Protein levels in brain cytosol and membrane fractions of young female and male human APOE4 and APOE3 knock-in mice (1 to 258 of 1032)

These mice express human APOE3 or the Alzheimer's risk allele APOE4 from the mouse Apoe locus. Right hemispheres from 3-month-old PBS-perfused mice, which had received heavy water for a turnover study, were separated by centrifugation into cytosolic and membrane fractions.

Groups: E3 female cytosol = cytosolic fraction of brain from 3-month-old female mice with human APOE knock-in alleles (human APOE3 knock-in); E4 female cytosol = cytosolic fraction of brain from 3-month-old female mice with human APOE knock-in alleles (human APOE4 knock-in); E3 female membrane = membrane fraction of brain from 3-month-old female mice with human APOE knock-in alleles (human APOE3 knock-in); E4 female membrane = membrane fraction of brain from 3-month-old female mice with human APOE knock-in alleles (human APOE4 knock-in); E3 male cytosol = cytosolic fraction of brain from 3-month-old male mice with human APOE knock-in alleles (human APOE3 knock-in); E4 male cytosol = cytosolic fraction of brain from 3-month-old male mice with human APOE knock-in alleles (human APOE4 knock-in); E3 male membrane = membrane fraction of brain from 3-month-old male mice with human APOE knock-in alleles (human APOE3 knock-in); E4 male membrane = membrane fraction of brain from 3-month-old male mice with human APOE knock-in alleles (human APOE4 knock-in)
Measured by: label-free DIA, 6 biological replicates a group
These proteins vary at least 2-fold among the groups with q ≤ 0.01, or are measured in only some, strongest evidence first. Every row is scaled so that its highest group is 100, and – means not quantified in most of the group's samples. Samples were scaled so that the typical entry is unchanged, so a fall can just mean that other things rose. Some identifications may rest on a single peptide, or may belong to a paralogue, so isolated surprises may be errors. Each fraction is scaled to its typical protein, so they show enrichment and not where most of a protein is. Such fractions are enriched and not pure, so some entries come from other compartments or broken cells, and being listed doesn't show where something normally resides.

gene,protein,E3 female cytosol,E4 female cytosol,E3 female membrane,E4 female membrane,E3 male cytosol,E4 male cytosol,E3 male membrane,E4 male membrane
H4c1,Histone H4,<1,<1,100,92,<1,<1,71,68
Mtco2,Cytochrome c oxidase subunit 2,2,1,100,88,<1,<1,69,64
Cox4i1,"Cytochrome c oxidase subunit 4 isoform 1, mitochondrial",3,1,100,98,<1,<1,78,78
Uqcrc1,"Cytochrome b-c1 complex subunit 1, mitochondrial",2,1,93,100,<1,<1,84,81
Cyc1,"Cytochrome c1, heme protein, mitochondrial",2,1,97,100,1,<1,89,92
Slc25a5,ADP/ATP translocase 2,2,1,100,100,1,<1,62,59
Vdac3,Non-selective voltage-gated ion channel VDAC3,3,2,98,100,1,1,60,64
Slc25a4,ADP/ATP translocase 1,3,1,95,89,1,1,100,93
H2bc7,Histone H2B type 1-F/J/L,1,1,100,98,1,1,51,50
Slc25a3,Solute carrier family 25 member 3,2,1,90,89,1,1,100,96
Vdac2,Non-selective voltage-gated ion channel VDAC2,3,2,98,100,1,1,85,78
Plp1,Myelin proteolipid protein,1,1,100,100,1,1,77,71
Vdac1,Non-selective voltage-gated ion channel VDAC1,4,3,75,78,2,2,96,100
H1-4,Histone H1.4,2,2,100,80,2,3,73,75
Cisd1,CDGSH iron-sulfur domain-containing protein 1,5,4,100,99,2,2,83,80
Ndufs1,"NADH-ubiquinone oxidoreductase 75 kDa subunit, mitochondrial",4,2,98,100,2,2,87,86
Ndufs3,"NADH dehydrogenase [ubiquinone] iron-sulfur protein 3, mitochondrial",3,2,100,89,2,2,83,82
Atp5f1b,"ATP synthase F(1) complex catalytic subunit beta, mitochondrial",3,2,100,95,2,2,80,78
Atp5f1a,"ATP synthase F(1) complex subunit alpha, mitochondrial",4,3,100,100,2,2,80,78
Mgst3,"Glutathione S-transferase 3, mitochondrial",7,6,97,100,3,3,81,87
Serpinb6,Serpin B6,79,83,9,9,100,99,2,2
Mbp,Myelin basic protein,5,4,100,99,5,6,74,81
Hnrnpc,Heterogeneous nuclear ribonucleoproteins C1/C2,4,4,41,40,2,2,100,98
Fabp7,"Fatty acid-binding protein, brain",73,78,7,6,100,100,5,4
Slc2a1,"Solute carrier family 2, facilitated glucose transporter member 1",7,6,100,100,5,4,85,80
Bcas1,Breast carcinoma-amplified sequence 1 homolog,5,5,49,43,10,8,100,91
Gnai2,Guanine nucleotide-binding protein G(i) subunit alpha-2,7,4,41,41,3,2,93,100
Actn1,Alpha-actinin-1,13,12,94,95,7,6,100,93
Calb2,Calretinin,100,100,6,7,87,95,7,8
Gpm6a,Neuronal membrane glycoprotein M6-a,8,6,89,100,7,4,97,85
Ctnnb1,Catenin beta-1,16,12,93,100,8,7,77,77
Camk2a,Calcium/calmodulin-dependent protein kinase type II subunit alpha,13,11,100,94,9,7,86,83
Sdha,"Succinate dehydrogenase [ubiquinone] flavoprotein subunit, mitochondrial",14,11,100,100,7,7,97,98
Slc2a3,"Solute carrier family 2, facilitated glucose transporter member 3",13,9,69,68,5,4,100,100
Ahcyl1,S-adenosylhomocysteine hydrolase-like protein 1,32,30,100,96,8,7,71,71
Plec,Plectin,9,9,100,94,8,8,91,90
Sirt2,NAD-dependent protein deacetylase sirtuin-2,9,8,94,100,9,10,78,74
Igsf8,Immunoglobulin superfamily member 8,11,11,100,99,9,8,91,87
Cnp,"2',3'-cyclic-nucleotide 3'-phosphodiesterase",10,10,94,91,8,9,96,100
Cacna2d1,Voltage-dependent calcium channel subunit alpha-2/delta-1,16,13,97,100,8,7,91,88
Slc1a3,Excitatory amino acid transporter 1,17,13,89,89,5,4,98,100
Camk2b,Calcium/calmodulin-dependent protein kinase type II subunit beta,14,12,94,100,10,8,75,73
Adk,Adenosine kinase,95,100,11,11,89,92,8,8
Slc1a2,Excitatory amino acid transporter 2,19,12,100,99,5,4,84,81
Hp1bp3,Heterochromatin protein 1-binding protein 3,10,11,100,90,9,10,84,80
Pgk1,Phosphoglycerate kinase 1,92,100,13,13,71,75,9,9
Alad,Delta-aminolevulinic acid dehydratase,89,94,13,13,93,100,7,7
Uba1,Ubiquitin-like modifier-activating enzyme 1,81,82,12,12,96,100,9,9
Cadm3,Cell adhesion molecule 3,8,4,85,78,5,4,97,100
Sdr39u1,Epimerase family protein SDR39U1,10,10,79,75,9,10,99,100
Cd47,Leukocyte surface antigen CD47,15,13,99,100,7,5,97,96
Slc6a11,Sodium- and chloride-dependent GABA transporter 3,11,9,100,93,6,4,66,68
Lta4h,Leukotriene A-4 hydrolase,72,72,14,15,91,100,10,9
Sod1,Superoxide dismutase [Cu-Zn],92,100,10,10,87,91,10,10
Slc4a4,Electrogenic sodium bicarbonate cotransporter 1,13,9,100,100,7,5,89,94
Hprt1,Hypoxanthine-guanine phosphoribosyltransferase,68,71,13,14,91,100,10,9
Homer1,Homer protein homolog 1,12,10,97,100,12,10,71,70
Txnrd1,"Thioredoxin reductase 1, cytoplasmic",85,90,13,12,98,100,10,10
H2az1,Histone H2A.Z,2,2,38,40,1,1,100,90
Acat2,"Acetyl-CoA acetyltransferase, cytosolic",98,100,15,16,81,80,11,10
Got1,"Aspartate aminotransferase, cytoplasmic",89,90,13,13,97,100,10,10
Ablim2,Actin-binding LIM protein 2,10,12,74,77,8,7,100,99
Pak1,Serine/threonine-protein kinase PAK 1,36,39,4,4,100,98,7,7
Akr1a1,Aldo-keto reductase family 1 member A1,61,65,15,15,99,100,11,10
Ppa1,Inorganic pyrophosphatase,87,89,10,11,100,99,24,23
Uchl3,Ubiquitin carboxyl-terminal hydrolase isozyme L3,73,76,10,12,100,99,11,11
Otub1,Ubiquitin thioesterase OTUB1,60,64,12,12,100,94,11,10
Matr3,Matrin-3,12,13,100,98,7,8,84,84
Atp1a2,Sodium/potassium-transporting ATPase subunit alpha-2,10,6,92,91,8,5,96,100
Impa1,Inositol monophosphatase 1,85,97,12,12,95,100,11,11
G6pdx,Glucose-6-phosphate 1-dehydrogenase X,81,86,18,17,100,100,8,8
Gpm6b,Neuronal membrane glycoprotein M6-b,12,9,97,100,9,7,95,87
Sirpa,Tyrosine-protein phosphatase non-receptor type substrate 1,16,12,86,98,9,7,98,100
Eno2,Gamma-enolase,94,100,13,13,67,73,11,12
Idh1,Isocitrate dehydrogenase [NADP] cytoplasmic,75,80,9,10,100,99,12,12
Pvalb,Parvalbumin alpha,87,100,13,12,49,50,11,11
Prdx6,Peroxiredoxin-6,82,86,12,13,100,98,12,12
Eno1,Alpha-enolase,90,100,15,16,71,73,12,13
Kcnab2,Voltage-gated potassium channel subunit beta-2,14,12,95,99,14,13,100,100
Auh,"Methylglutaconyl-CoA hydratase, mitochondrial",12,12,98,100,18,17,98,96
Uqcrc2,"Cytochrome b-c1 complex subunit 2, mitochondrial",5,3,96,100,12,10,91,92
Pfn1,Profilin-1,90,100,16,15,79,84,13,12
Glo1,Lactoylglutathione lyase,83,100,15,15,81,87,13,12
Dlg4,Disks large homolog 4,21,18,89,86,9,9,100,94
Mdh1,"Malate dehydrogenase, cytoplasmic",89,98,12,13,98,100,12,12
Slc8a2,Sodium/calcium exchanger 2,14,10,95,100,9,6,96,94
Adss1,Adenylosuccinate synthetase isozyme 1,93,100,18,17,85,89,11,11
Sptan1,"Spectrin alpha chain, non-erythrocytic 1",13,12,100,96,12,11,69,68
Pebp1,Phosphatidylethanolamine-binding protein 1,74,82,12,13,99,100,12,12
Cndp2,Cytosolic non-specific dipeptidase,68,70,12,12,99,100,12,12
Akr1b1,Aldo-keto reductase family 1 member B1,96,99,15,17,92,100,13,12
Hint1,Adenosine 5'-monophosphoramidase HINT1,85,86,14,14,93,100,12,12
Pafah1b2,Platelet-activating factor acetylhydrolase IB subunit alpha2,90,100,19,19,96,99,12,12
Btbd17,BTB/POZ domain-containing protein 17,12,11,94,100,7,7,71,68
Psmc4,26S proteasome regulatory subunit 6B,90,100,12,12,96,97,16,15
Omp,Olfactory marker protein,54,64,5,6,87,100,14,11
Ctsb,Cathepsin B,82,84,22,24,95,100,11,12
Atp2b2,Plasma membrane calcium-transporting ATPase 2,13,7,87,89,8,5,100,99
Ldhb,L-lactate dehydrogenase B chain,90,96,16,16,96,100,13,14
Dpp10,Inactive dipeptidyl peptidase 10,20,11,97,100,6,6,69,68
Esd,S-formylglutathione hydrolase,98,100,13,13,79,77,13,13
Tpi1,Triosephosphate isomerase,86,100,14,14,81,88,13,13
Nt5c,"5'(3')-deoxyribonucleotidase, cytosolic type",100,94,8,9,87,96,6,6
Uchl1,Ubiquitin carboxyl-terminal hydrolase isozyme L1,91,100,15,13,73,76,13,12
Camk2d,Calcium/calmodulin-dependent protein kinase type II subunit delta,16,12,100,97,7,7,67,67
Pdxk,Pyridoxal kinase,79,85,18,19,99,100,13,13
Dstn,Destrin,100,100,16,18,91,93,13,13
Ca2,Carbonic anhydrase 2,93,100,13,13,66,69,15,14
Aldoc,Fructose-bisphosphate aldolase C,88,100,14,14,72,79,13,13
Uba5,Ubiquitin-like modifier-activating enzyme 5,85,90,19,20,94,100,13,13
Gdi1,Rab GDP dissociation inhibitor alpha,73,86,15,16,96,100,13,13
Slc32a1,Vesicular inhibitory amino acid transporter,11,7,30,33,9,9,100,100
Hk2,Hexokinase-2,13,15,95,94,13,13,100,94
Lrrc59,Leucine-rich repeat-containing protein 59,23,22,99,100,13,12,74,75
Arhgdia,Rho GDP-dissociation inhibitor 1,90,95,14,14,95,100,13,13
Ppp5c,Serine/threonine-protein phosphatase 5,85,100,12,12,66,61,12,14
Cstb,Cystatin-B,57,62,11,11,100,95,18,17
Cyb5b,Cytochrome b5 type B,12,9,84,83,8,8,91,100
Eif3e,Eukaryotic translation initiation factor 3 subunit E,35,35,14,16,100,93,6,6
Itpr1,"Inositol 1,4,5-trisphosphate-gated calcium channel ITPR1",17,16,99,100,15,12,86,88
Gnaq,Guanine nucleotide-binding protein G(q) subunit alpha,14,13,100,100,11,9,69,72
Ak1,Adenylate kinase isoenzyme 1,92,100,15,15,63,65,14,13
Atp1b1,Sodium/potassium-transporting ATPase subunit beta-1,25,14,48,44,5,4,100,96
Baiap2,BAR/IMD domain-containing adapter protein 2,13,11,85,82,12,11,100,95
Pgls,6-phosphogluconolactonase,65,79,20,20,92,100,14,14
Camk2g,Calcium/calmodulin-dependent protein kinase type II subunit gamma,17,16,98,100,15,13,69,69
Slc3a2,Amino acid transporter heavy chain SLC3A2,14,9,98,100,11,8,81,76
Gpi,Glucose-6-phosphate isomerase,86,94,14,15,96,100,14,14
Gstm1,Glutathione S-transferase Mu 1,95,100,17,18,92,96,14,14
Cotl1,Coactosin-like protein,86,100,13,15,70,76,9,10
Psma6,Proteasome subunit alpha type-6,71,77,19,19,100,96,14,14
Prdx2,Peroxiredoxin-2,87,90,14,14,100,100,15,14
Npepps,Puromycin-sensitive aminopeptidase,67,69,17,17,95,100,14,14
Ldha,L-lactate dehydrogenase A chain,80,87,16,17,97,100,15,14
Tspan7,Tetraspanin-7,18,9,83,100,8,6,89,97
Nfasc,Neurofascin,16,14,95,100,25,23,84,83
Nipsnap1,Protein NipSnap homolog 1,15,15,97,100,23,23,85,84
Hnrnpa2b1,Heterogeneous nuclear ribonucleoproteins A2/B1,14,14,93,86,11,14,100,98
Slc12a5,Solute carrier family 12 member 5,16,11,100,99,10,7,83,81
Rida,2-iminobutanoate/2-iminopropanoate deaminase,72,76,15,15,97,100,16,16
Pkm,Pyruvate kinase PKM,91,100,15,15,92,94,16,16
Fkbp1a,Peptidyl-prolyl cis-trans isomerase FKBP1A,75,84,18,19,100,96,16,15
Sncb,Beta-synuclein,100,96,14,14,82,77,15,15
Pdxp,Chronophin,89,93,18,18,98,100,15,16
Gstm5,Glutathione S-transferase Mu 5,77,86,15,16,96,100,17,19
Mtpn,Myotrophin,90,90,15,15,97,100,27,26
Gda,Guanine deaminase,93,100,23,26,94,97,15,16
Nme2,Nucleoside diphosphate kinase B,100,75,5,5,22,22,5,5
Ube2l3,Ubiquitin-conjugating enzyme E2 L3,95,100,16,16,91,98,15,16
Cmpk1,UMP-CMP kinase,64,71,16,16,97,100,11,11
Pls3,Plastin-3,80,83,18,18,100,100,16,16
Tkt,Transketolase,92,100,18,18,90,88,16,15
Gstp1,Glutathione S-transferase P 1,90,93,18,18,93,100,16,16
Hadhb,"Trifunctional enzyme subunit beta, mitochondrial",17,16,94,92,16,18,99,100
Ahcy,Adenosylhomocysteinase,83,86,17,18,98,100,16,16
Spr,Sepiapterin reductase,90,100,19,19,95,99,16,17
Rdx,Radixin,10,10,22,21,13,13,100,97
Cadm4,Cell adhesion molecule 4,14,10,100,99,17,17,75,78
Ola1,Obg-like ATPase 1,98,100,21,22,100,95,16,16
Pde1b,"Dual specificity calcium/calmodulin-dependent 3',5'-cyclic nucleotide phosphodiesterase 1B",79,82,22,23,100,94,16,16
Hnrnpl,Heterogeneous nuclear ribonucleoprotein L,19,18,100,91,12,11,71,74
Basp1,Brain acid soluble protein 1,5,2,54,55,8,8,100,94
Atp1b2,Sodium/potassium-transporting ATPase subunit beta-2,15,8,100,99,8,5,70,74
Hsp90aa1,Heat shock protein HSP 90-alpha,98,100,16,16,61,62,12,13
Hdhd2,Haloacid dehalogenase-like hydrolase domain-containing protein 2,94,100,25,25,93,94,16,16
Gng3,Guanine nucleotide-binding protein G(I)/G(S)/G(O) subunit gamma-3,12,8,72,82,9,7,99,100
Acp1,Low molecular weight phosphotyrosine protein phosphatase,72,76,18,19,100,99,17,17
Mat2a,S-adenosylmethionine synthase isoform type-2,90,98,17,17,97,100,19,20
Gnao1,Guanine nucleotide-binding protein G(o) subunit alpha,15,12,100,95,10,8,74,72
Psmd14,26S proteasome non-ATPase regulatory subunit 14,59,64,36,34,93,100,9,9
Psma3,Proteasome subunit alpha type-3,61,74,15,16,99,100,12,12
Arrb1,Beta-arrestin-1,88,92,27,29,99,100,17,18
Napa,Alpha-soluble NSF attachment protein,22,18,99,100,12,12,65,65
Ipo4,Importin-4,91,100,27,29,86,94,9,8
Fkbp8,Peptidyl-prolyl cis-trans isomerase FKBP8,22,18,100,98,15,16,72,78
Ndrg1,Protein NDRG1,17,18,91,87,18,18,99,100
Ckb,Creatine kinase B-type,95,100,17,16,78,84,11,11
Cd200,OX-2 membrane glycoprotein,15,11,96,100,14,12,75,79
Fah,Fumarylacetoacetase,81,81,13,13,98,100,12,11
Crk,Adapter molecule crk,92,100,18,19,92,92,18,18
Ywhaz,14-3-3 protein zeta/delta,78,81,18,17,88,100,16,16
Pfkm,"ATP-dependent 6-phosphofructokinase, muscle type",92,100,21,21,67,68,18,18
Psma1,Proteasome subunit alpha type-1,94,100,21,21,84,81,18,18
Aldh1l1,Cytosolic 10-formyltetrahydrofolate dehydrogenase,94,100,59,60,86,88,17,18
Fnta,Protein farnesyltransferase/geranylgeranyltransferase type-1 subunit alpha,69,79,14,16,100,96,17,16
Cyb5r3,NADH-cytochrome b5 reductase 3,19,19,100,96,20,17,72,70
Cops5,COP9 signalosome complex subunit 5,87,96,21,22,100,99,18,18
Anxa7,Annexin A7,19,17,100,100,18,14,75,76
Dusp3,Dual specificity protein phosphatase 3,91,100,19,18,63,63,19,18
Sptbn1,"Spectrin beta chain, non-erythrocytic 1",17,16,98,100,21,18,94,92
Sfpq,"Splicing factor, proline- and glutamine-rich",22,19,78,80,16,17,100,89
Ddt,D-dopachrome decarboxylase,90,100,22,22,99,98,20,19
Pgd,"6-phosphogluconate dehydrogenase, decarboxylating",90,100,11,12,79,77,11,11
Efhd2,EF-hand domain-containing protein D2,83,93,19,21,100,98,17,18
Atp6v1g2,V-type proton ATPase subunit G 2,10,11,65,68,9,12,100,97
Psma7,Proteasome subunit alpha type-7,80,82,23,24,100,99,20,19
Txnl1,Thioredoxin-like protein 1,82,82,14,13,100,97,16,18
Prdx1,Peroxiredoxin-1,86,89,20,19,100,98,22,22
Ptpa,Serine/threonine-protein phosphatase 2A activator,78,81,19,21,94,100,24,24
Gnai1,Guanine nucleotide-binding protein G(i) subunit alpha-1,11,6,92,87,10,9,100,92
Tmem35a,Novel acetylcholine receptor chaperone,24,20,99,100,17,15,86,86
Cars1,"Cysteine--tRNA ligase, cytoplasmic",94,100,24,25,94,95,19,18
Rap1gds1,Rap1 GTPase-GDP dissociation stimulator 1,90,94,23,25,97,100,19,20
Sar1a,Small COPII coat GTPase SAR1A,88,100,6,6,51,46,36,34
Usp14,Ubiquitin carboxyl-terminal hydrolase 14,95,100,28,28,94,98,15,15
Scrn1,Secernin-1,92,100,20,20,100,98,20,20
Snap25,Synaptosomal-associated protein 25,21,13,100,95,14,10,89,94
Pygb,"Glycogen phosphorylase, brain form",98,100,20,22,80,82,17,18
Pip4k2b,Phosphatidylinositol 5-phosphate 4-kinase type-2 beta,76,80,27,28,97,100,16,15
Ncald,Neurocalcin-delta,16,14,98,100,13,12,38,38
Epdr1,Mammalian ependymin-related protein 1,66,79,11,12,97,100,32,32
Nrxn3,Neurexin-3,51,47,50,52,11,11,100,98
Dpysl2,Dihydropyrimidinase-related protein 2,85,90,20,21,99,100,22,24
Psmb1,Proteasome subunit beta type-1,75,80,20,20,100,97,22,25
Gpd1l,Glycerol-3-phosphate dehydrogenase 1-like protein,71,82,26,26,97,100,20,21
Hagh,"Hydroxyacylglutathione hydrolase, mitochondrial",72,80,25,25,96,100,20,21
Rgs7,Regulator of G-protein signaling 7,17,17,93,100,16,15,83,84
Psmd2,26S proteasome non-ATPase regulatory subunit 2,100,100,24,24,68,71,20,21
Atp1a3,Sodium/potassium-transporting ATPase subunit alpha-3,21,12,98,100,11,7,84,82
Stx1b,Syntaxin-1B,22,13,100,99,14,11,89,87
Nono,Non-POU domain-containing octamer-binding protein,19,18,100,98,20,20,85,84
Hnrnpa1,Heterogeneous nuclear ribonucleoprotein A1,22,22,100,97,18,17,97,99
Rap2b,Ras-related protein Rap-2b,16,14,88,84,14,12,95,100
Map1lc3b,Microtubule-associated protein 1 light chain 3 beta,29,34,100,91,9,10,8,8
Aldoa,Fructose-bisphosphate aldolase A,91,97,20,20,100,100,20,19
Myef2,Myelin expression factor 2,24,23,100,95,17,18,74,73
Bsn,Protein bassoon,18,17,100,97,18,15,83,75
Ca8,Carbonic anhydrase-related protein,99,100,21,22,90,94,21,21
Ugp2,UTP--glucose-1-phosphate uridylyltransferase,70,78,21,22,100,96,21,22
Ddah1,"N(G),N(G)-dimethylarginine dimethylaminohydrolase 1",97,100,23,23,85,90,21,20
Prkcg,Protein kinase C gamma type,27,21,100,99,18,15,92,90
Vat1l,Synaptic vesicle membrane protein VAT-1 homolog-like,94,100,18,19,97,100,23,24
Zzef1,Zinc finger ZZ-type and EF-hand domain-containing protein 1,44,48,90,88,100,92,8,8
Asrgl1,Isoaspartyl peptidase/L-asparaginase,78,80,21,21,100,97,23,23
Vamp2,Vesicle-associated membrane protein 2,26,20,87,90,17,13,100,94
Cops2,COP9 signalosome complex subunit 2,99,100,27,28,86,89,22,22
Atp1a1,Sodium/potassium-transporting ATPase subunit alpha-1,19,12,98,100,12,9,89,84
Caskin1,Caskin-1,24,22,97,100,21,20,84,85
Wdr1,WD repeat-containing protein 1,82,84,26,27,100,99,22,22
Cbr1,Carbonyl reductase [NADPH] 1,92,95,21,21,100,100,18,19
Atp2b4,Plasma membrane calcium-transporting ATPase 4,13,6,90,100,6,5,57,60
Park7,Parkinson disease protein 7 homolog,84,94,22,23,95,100,18,20
Epm2aip1,EPM2A-interacting protein 1,57,65,20,19,97,100,16,17
Ptprd,Receptor-type tyrosine-protein phosphatase delta,24,19,94,100,23,22,90,84
Mark2,Serine/threonine-protein kinase MARK2,25,23,92,90,22,22,99,100
Hk1,Hexokinase-1,19,18,100,92,15,16,83,83
Gpd1,"Glycerol-3-phosphate dehydrogenase [NAD(+)], cytoplasmic",68,74,12,13,97,100,20,20
Sars1,"Serine--tRNA ligase, cytoplasmic",90,92,32,32,99,100,19,18
Sptb,"Spectrin beta chain, erythrocytic",30,24,99,100,18,15,87,88
Eif5a,Eukaryotic translation initiation factor 5A-1,88,97,18,19,100,97,10,10
Rpn2,Dolichyl-diphosphooligosaccharide--protein glycosyltransferase subunit 2,32,30,100,100,20,18,92,92
Crym,Ketimine reductase mu-crystallin,100,98,14,16,88,93,18,17
Glrx3,Glutaredoxin-3,88,97,23,24,100,100,23,23
Thy1,Thy-1 membrane glycoprotein,24,18,94,100,12,10,75,72
Hnrnpa3,Heterogeneous nuclear ribonucleoprotein A3,15,15,95,94,11,11,95,100
Adss2,Adenylosuccinate synthetase isozyme 2,100,100,20,21,100,99,18,17
Psmb2,Proteasome subunit beta type-2,94,100,26,27,93,91,23,24
Crmp1,Dihydropyrimidinase-related protein 1,90,98,29,30,100,100,23,23

Calretinin (Calb2), brain fatty acid-binding protein Fabp7 and Serpin B6 are almost exclusively cytosolic, whereas the glucose transporter GLUT1 (Slc2a1), respiratory chain subunits, VDACs and myelin proteins are strongly enriched in the membrane fractions. The membrane pellet also holds histones, so it is not a pure membrane preparation. Some proteins, such as Hnrnpc, Bcas1 and Gnai2, are markedly higher in male than in female membrane fractions, and because the sexes were processed separately this may reflect preparation rather than sex.